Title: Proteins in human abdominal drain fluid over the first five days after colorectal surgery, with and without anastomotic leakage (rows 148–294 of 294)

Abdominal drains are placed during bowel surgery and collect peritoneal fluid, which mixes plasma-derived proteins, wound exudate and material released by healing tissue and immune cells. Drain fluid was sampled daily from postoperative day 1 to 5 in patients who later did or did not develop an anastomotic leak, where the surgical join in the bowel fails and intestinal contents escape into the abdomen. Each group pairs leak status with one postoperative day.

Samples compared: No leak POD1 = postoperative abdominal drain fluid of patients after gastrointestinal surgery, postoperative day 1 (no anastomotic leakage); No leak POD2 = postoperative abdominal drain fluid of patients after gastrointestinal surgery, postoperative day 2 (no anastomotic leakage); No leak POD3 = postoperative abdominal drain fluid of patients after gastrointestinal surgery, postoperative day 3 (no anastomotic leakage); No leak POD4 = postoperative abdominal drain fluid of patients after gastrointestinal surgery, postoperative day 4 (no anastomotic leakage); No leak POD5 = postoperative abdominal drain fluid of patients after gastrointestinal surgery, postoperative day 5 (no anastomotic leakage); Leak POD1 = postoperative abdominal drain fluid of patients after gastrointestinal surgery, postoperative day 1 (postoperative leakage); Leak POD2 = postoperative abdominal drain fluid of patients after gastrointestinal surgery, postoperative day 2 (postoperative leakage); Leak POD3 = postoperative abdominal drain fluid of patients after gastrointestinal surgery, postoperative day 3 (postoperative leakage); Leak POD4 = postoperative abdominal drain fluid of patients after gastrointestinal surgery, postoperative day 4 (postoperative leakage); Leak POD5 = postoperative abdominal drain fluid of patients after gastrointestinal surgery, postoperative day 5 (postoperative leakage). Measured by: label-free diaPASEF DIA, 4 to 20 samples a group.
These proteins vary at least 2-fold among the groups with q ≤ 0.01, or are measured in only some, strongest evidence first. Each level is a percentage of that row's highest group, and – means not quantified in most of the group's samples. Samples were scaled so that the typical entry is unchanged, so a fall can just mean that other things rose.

Gene	Accession	Description	No leak POD1	No leak POD2	No leak POD3	No leak POD4	No leak POD5	Leak POD1	Leak POD2	Leak POD3	Leak POD4	Leak POD5
PAFAH1B2	P68402	Platelet-activating factor acetylhydrolase IB subunit alpha2	71	47	42	37	38	100	64	75	84	53
SERPING1	P05155	Plasma protease C1 inhibitor	53	71	91	100	85	42	71	64	80	67
PARK7	Q99497	Parkinson disease protein 7	62	48	42	42	43	100	51	55	47	59
ITIH3	Q06033	Inter-alpha-trypsin inhibitor heavy chain H3	53	54	97	100	92	42	62	60	70	41
IGFBP4	P22692	Insulin-like growth factor-binding protein 4	26	46	84	100	88	27	32	57	80	79
PSMB3	P49720	Proteasome subunit beta type-3	73	64	56	46	62	100	68	77	77	56
MASP1	P48740	Mannan-binding lectin serine protease 1	52	64	87	100	88	46	43	39	45	57
GCLC	P48506	Glutamate--cysteine ligase catalytic subunit	52	40	33	36	27	100	49	44	37	35
NME1/NME2	P15531	Nucleoside diphosphate kinase A	63	51	45	38	47	100	58	71	61	57
RAN	P62826	GTP-binding nuclear protein Ran	68	57	44	47	40	100	65	68	56	59
LGALS1	P09382	Galectin-1	71	75	94	100	94	49	68	62	61	46
CAPN1	P07384	Calpain-1 catalytic subunit	71	58	51	45	48	100	64	66	72	54
B2M	P61769	Beta-2-microglobulin	54	100	92	91	90	43	59	69	78	54
GDI2	P50395	Rab GDP dissociation inhibitor beta	66	59	49	46	47	100	73	62	58	67
PTPA	Q15257	Serine/threonine-protein phosphatase 2A activator	65	45	38	35	33	100	58	48	42	48
LAMB1	P07942	Laminin subunit beta-1	63	74	93	100	97	39	60	47	63	88
CD47	Q08722	Leukocyte surface antigen CD47	58	42	43	40	42	100	94	86	59	92
GSTO1	P78417	Glutathione S-transferase omega-1	68	54	50	46	41	100	72	59	52	69
ESD	P10768	S-formylglutathione hydrolase	74	63	52	51	43	100	86	77	58	72
ACP1	P24666	Low molecular weight phosphotyrosine protein phosphatase	59	48	42	48	31	100	72	52	49	64
CFHR2	P36980	Complement factor H-related protein 2	53	78	89	100	65	34	54	47	52	66
NAPA	P54920	Alpha-soluble NSF attachment protein	46	50	–	28	35	76	100	45	–	44
HBB	P68871	Hemoglobin subunit beta	51	52	45	43	30	100	92	63	63	64
KNG1	P01042	Kininogen-1	62	84	95	100	90	43	57	52	62	62
PDXK	O00764	Pyridoxal kinase	81	63	42	51	58	84	67	83	79	100
CFHR3/CFHR4	Q02985	Complement factor H-related protein 3	48	64	88	100	92	58	47	64	40	55
CYCS	P99999	Cytochrome c	76	51	47	60	42	61	68	73	100	79
APOM	O95445	Apolipoprotein M	59	82	88	100	98	45	56	56	40	76
GOT1	P17174	Aspartate aminotransferase, cytoplasmic	72	54	49	48	46	100	72	57	58	54
FBN1	P35555	Fibrillin-1	39	54	77	86	91	–	60	50	64	100
SERPINF1	P36955	Pigment epithelium-derived factor	52	73	87	100	72	37	62	58	74	70
THBS1	P07996	Thrombospondin-1	100	83	68	52	52	96	84	51	55	50
ABI3BP	Q7Z7G0	Target of Nesh-SH3	46	81	95	100	89	63	79	77	91	73
PCMT1	P22061	Protein-L-isoaspartate(D-aspartate) O-methyltransferase	59	64	44	50	51	100	72	64	49	64
TPI1	P60174	Triosephosphate isomerase	82	63	51	45	48	100	68	61	58	73
VWF	P04275	von Willebrand factor	73	62	87	84	100	46	55	42	54	62
C1QB	P02746	Complement C1q subcomponent subunit B	49	54	82	100	80	44	47	56	64	49
DDT	P30046	D-dopachrome decarboxylase	72	51	39	39	42	100	62	53	41	55
PADI4	Q9UM07	Protein-arginine deiminase type-4	62	45	36	31	56	54	48	50	60	100
LUM	P51884	Lumican	52	69	77	100	78	40	60	50	64	75
COASY	Q13057	Bifunctional coenzyme A synthase	39	46	–	–	–	94	100	55	48	49
RAB35	Q15286	Ras-related protein Rab-35	66	–	–	–	36	100	–	–	–	74
F12	P00748	Coagulation factor XII	70	74	100	95	79	42	59	52	58	75
VTN	P04004	Vitronectin	44	72	91	100	78	44	65	43	66	55
ADSL	P30566	Adenylosuccinate lyase	59	45	40	39	38	100	62	62	50	59
FN3KRP	Q9HA64	Ketosamine-3-kinase	50	51	37	31	–	91	100	75	48	28
TIMP2	P16035	Metalloproteinase inhibitor 2	49	72	87	100	78	56	69	61	64	72
PSMC2	P35998	26S proteasome regulatory subunit 7	65	59	51	54	34	98	100	61	58	64
RAP1B/RAP1A	P61224	Ras-related protein Rap-1b	84	59	54	43	50	100	79	81	59	84
ARG1	P05089	Arginase-1	72	67	45	40	43	95	72	100	58	79
CCT3	P49368	T-complex protein 1 subunit gamma	69	53	45	50	50	100	70	60	64	54
AMBP	P02760	Protein AMBP	66	76	98	100	97	45	52	63	72	72
PTX3	P26022	Pentraxin-related protein PTX3	85	86	60	53	68	82	100	66	78	38
C4B	P0C0L5	Complement C4-B	55	76	100	98	87	41	53	46	46	73
SPP2	Q13103	Secreted phosphoprotein 24	53	56	80	100	90	45	51	38	38	53
PAICS	P22234	Bifunctional phosphoribosylaminoimidazole carboxylase/phosphoribosylaminoimidazole succinocarboxamide synthetase	61	60	44	46	54	86	100	68	52	41
ACLY	P53396	ATP-citrate synthase	73	53	48	43	53	100	61	74	63	55
APEH	P13798	Acylamino-acid-releasing enzyme	60	48	34	44	40	100	64	60	46	43
CPNE3	O75131	Copine-3	63	51	38	36	47	63	69	100	56	74
ALOX5AP	P20292	Arachidonate 5-lipoxygenase-activating protein	53	39	–	–	40	38	43	100	91	–
COL6A3	P12111	Collagen alpha-3(VI) chain	48	63	88	100	79	51	65	60	78	57
PLXDC2	Q6UX71	Plexin domain-containing protein 2	61	78	94	100	84	48	57	57	62	47
UBE2K	P61086	Ubiquitin-conjugating enzyme E2 K	63	70	51	43	63	87	100	65	69	37
LANCL1	O43813	Glutathione S-transferase LANCL1	56	62	52	47	–	92	100	82	45	42
LTF	P02788	Lactotransferrin	100	57	45	36	50	80	68	49	70	50
COL6A2	P12110	Collagen alpha-2(VI) chain	57	76	100	93	79	55	64	64	72	47
ANPEP	P15144	Aminopeptidase N	64	69	86	88	100	44	55	49	52	59
ATIC	P31939	Bifunctional purine biosynthesis protein ATIC	59	46	37	45	40	100	55	52	48	52
AHCY	P23526	Adenosylhomocysteinase	58	48	44	45	43	100	52	62	62	63
CLSTN1	O94985	Calsyntenin-1	60	74	92	100	68	47	45	64	55	64
C1QA	P02745	Complement C1q subcomponent subunit A	48	62	79	100	77	45	49	59	66	47
STIP1	P31948	Stress-induced-phosphoprotein 1	71	59	54	47	52	100	69	76	59	60
CYB5R3	P00387	NADH-cytochrome b5 reductase 3	58	55	47	53	51	100	66	75	64	47
PRDX1	Q06830	Peroxiredoxin-1	62	54	45	44	39	100	56	58	40	55
C1QC	P02747	Complement C1q subcomponent subunit C	48	67	84	100	72	44	47	64	66	61
GET3	O43681	ATPase GET3	74	69	56	53	59	100	76	73	59	36
LCAT	P04180	Phosphatidylcholine-sterol acyltransferase	59	70	85	100	89	45	46	56	44	69
H2AC4/H2AC11/H2AC7/…	P04908	Histone H2A type 1-B/E	100	69	39	34	59	83	86	85	58	48
RANBP1	P43487	Ran-specific GTPase-activating protein	64	48	43	44	40	100	80	56	38	49
LZIC	Q8WZA0	Protein LZIC	37	42	–	–	36	100	–	60	–	–
CFI	P05156	Complement factor I	56	73	92	100	90	44	53	66	63	76
GLO1	Q04760	Lactoylglutathione lyase	96	65	50	51	40	100	56	70	57	67
MYO1F	O00160	Unconventional myosin-If	67	63	50	45	68	66	65	100	99	78
HP1BP3	Q5SSJ5	Heterochromatin protein 1-binding protein 3	63	49	39	52	92	52	44	100	79	70
RAB10	P61026	Ras-related protein Rab-10	77	58	48	49	45	100	81	79	68	68
TCP1	P17987	T-complex protein 1 subunit alpha	75	63	51	47	47	100	68	78	73	55
PSMB5	P28074	Proteasome subunit beta type-5	57	50	47	36	35	100	60	65	52	51
H4C1	P62805	Histone H4	100	64	42	35	69	100	75	71	68	37
IDE	P14735	Insulin-degrading enzyme	39	54	77	–	–	76	100	75	–	52
C8A	P07357	Complement component C8 alpha chain	54	78	96	100	82	45	67	59	73	70
SRI	P30626	Sorcin	48	44	–	–	35	65	94	68	51	100
CLU	P10909	Clusterin	62	71	80	100	91	43	60	40	66	64
TMOD1	P28289	Tropomodulin-1	41	40	–	–	37	100	82	61	55	62
C2	P06681	Complement C2	58	67	93	100	87	48	53	61	71	63
FH	P07954	Fumarate hydratase, mitochondrial	48	44	48	–	54	76	100	79	47	45
FUCA1	P04066	Tissue alpha-L-fucosidase	39	65	77	98	52	50	96	64	100	96
ICAM1	P05362	Intercellular adhesion molecule 1	55	90	94	100	88	47	58	63	67	66
CMPK1	P30085	UMP-CMP kinase	59	53	40	50	46	100	70	82	75	65
ARF4/ARF5	P18085	ADP-ribosylation factor 4	84	70	60	54	49	100	84	95	74	76
IGFBP2	P18065	Insulin-like growth factor-binding protein 2	46	59	100	92	60	38	59	59	79	46
NCF4	Q15080	Neutrophil cytosol factor 4	90	56	39	38	69	66	64	69	100	76
ALCAM	Q13740	CD166 antigen	47	65	87	79	86	–	50	46	70	100
FBLN2	P98095	Fibulin-2	45	80	75	85	100	43	54	61	79	82
CEACAM6	P40199	Cell adhesion molecule CEACAM6	75	–	–	–	–	39	–	–	100	–
C8G	P07360	Complement component C8 gamma chain	46	57	79	100	69	43	63	57	65	63
CCT6A	P40227	T-complex protein 1 subunit zeta	59	62	57	55	47	85	100	72	55	67
GLOD4	Q9HC38	Glyoxalase domain-containing protein 4	64	62	49	57	57	100	64	50	49	45
CHL1	O00533	Neural cell adhesion molecule L1-like protein	55	69	81	100	68	44	52	42	77	44
ADGRE5	P48960	Adhesion G protein-coupled receptor E5	64	98	100	76	89	63	–	74	92	43
MRC1	P22897	Macrophage mannose receptor 1	48	62	82	74	60	42	59	70	100	39
UBE2L3	P68036	Ubiquitin-conjugating enzyme E2 L3	78	69	51	54	45	100	80	89	57	75
CCS	O14618	Copper chaperone for superoxide dismutase	55	40	–	–	–	100	71	68	44	47
PSMA1	P25786	Proteasome subunit alpha type-1	70	68	60	49	52	100	66	72	60	54
AKR7A2	O43488	Aflatoxin B1 aldehyde reductase member 2	83	70	49	52	57	90	93	100	84	78
PROCR	Q9UNN8	Endothelial protein C receptor	62	82	100	95	89	42	70	54	56	88
SNRPD3	P62318	Small nuclear ribonucleoprotein Sm D3	75	60	52	47	52	77	62	78	100	90
RAB8A	P61006	Ras-related protein Rab-8A	50	49	52	46	52	84	100	85	74	46
DERA	Q9Y315	Deoxyribose-phosphate aldolase	54	66	60	–	46	100	82	72	86	47
WBP2	Q969T9	WW domain-binding protein 2	60	62	–	43	52	95	85	76	56	100
GMPR	P36959	GMP reductase 1	45	46	–	–	–	94	100	81	–	53
DAG1	Q14118	Dystroglycan 1	42	83	100	80	70	53	49	57	65	84
MACROH2A1	O75367	Core histone macro-H2A.1	99	68	48	48	68	88	64	100	73	65
PSMD1	Q99460	26S proteasome non-ATPase regulatory subunit 1	53	46	43	41	50	90	100	59	53	48
AZGP1	P25311	Zinc-alpha-2-glycoprotein	55	74	85	100	82	49	60	55	62	89
FN3K	Q9H479	Fructosamine-3-kinase	44	–	–	–	–	100	–	63	44	–
PLA2G7	Q13093	Platelet-activating factor acetylhydrolase	65	76	92	100	95	47	66	71	71	72
CCT7	Q99832	T-complex protein 1 subunit eta	72	58	51	47	55	100	61	74	64	73
F2	P00734	Prothrombin	55	81	97	100	80	48	49	55	72	77
C4BPA	P04003	C4b-binding protein alpha chain	52	72	94	100	89	49	51	72	67	59
SNRPB/SNRPN	P14678	Small nuclear ribonucleoprotein-associated proteins B and B'	72	47	44	43	67	57	58	71	100	56
C6	P13671	Complement component C6	68	79	100	98	88	45	64	72	71	87
MCAM	P43121	Cell surface glycoprotein MUC18	86	87	100	92	71	46	71	54	75	61
COPS2	P61201	COP9 signalosome complex subunit 2	64	64	56	–	43	100	87	66	66	83
AGT	P01019	Angiotensinogen	46	76	100	98	84	46	57	55	70	78
NAPRT	Q6XQN6	Nicotinate phosphoribosyltransferase	74	69	54	48	56	100	74	75	61	57
PPP1R7	Q15435	Protein phosphatase 1 regulatory subunit 7	68	63	57	48	63	100	78	72	61	60
PRKCD	Q05655	Protein kinase C delta type	65	47	44	–	56	56	–	100	81	93
CUL1	Q13616	Cullin-1	48	–	–	–	–	100	–	–	–	–
RAB1B	Q9H0U4	Ras-related protein Rab-1B	63	60	53	49	56	81	100	71	60	70
IGLV1-36	A0A0B4J1U3	Immunoglobulin lambda variable 1-36	56	79	95	100	84	48	65	51	50	63
CFB	P00751	Complement factor B	61	75	99	100	85	47	72	73	65	66
COL15A1	P39059	Collagen alpha-1(XV) chain	70	93	100	93	91	86	87	59	78	49
LUC7L2	Q9Y383	Putative RNA-binding protein Luc7-like 2	100	–	–	–	–	–	–	–	–	49
HEBP1	Q9NRV9	Heme-binding protein 1	62	59	51	47	51	100	72	64	61	48
PGAM2/PGAM1	P15259	Phosphoglycerate mutase 2	100	74	59	49	55	79	81	73	65	80
A1BG	P04217	Alpha-1B-glycoprotein	58	80	93	100	83	49	60	66	73	77
MYL12B/MYL12A	O14950	Myosin regulatory light chain 12B	96	68	50	57	58	91	75	80	100	82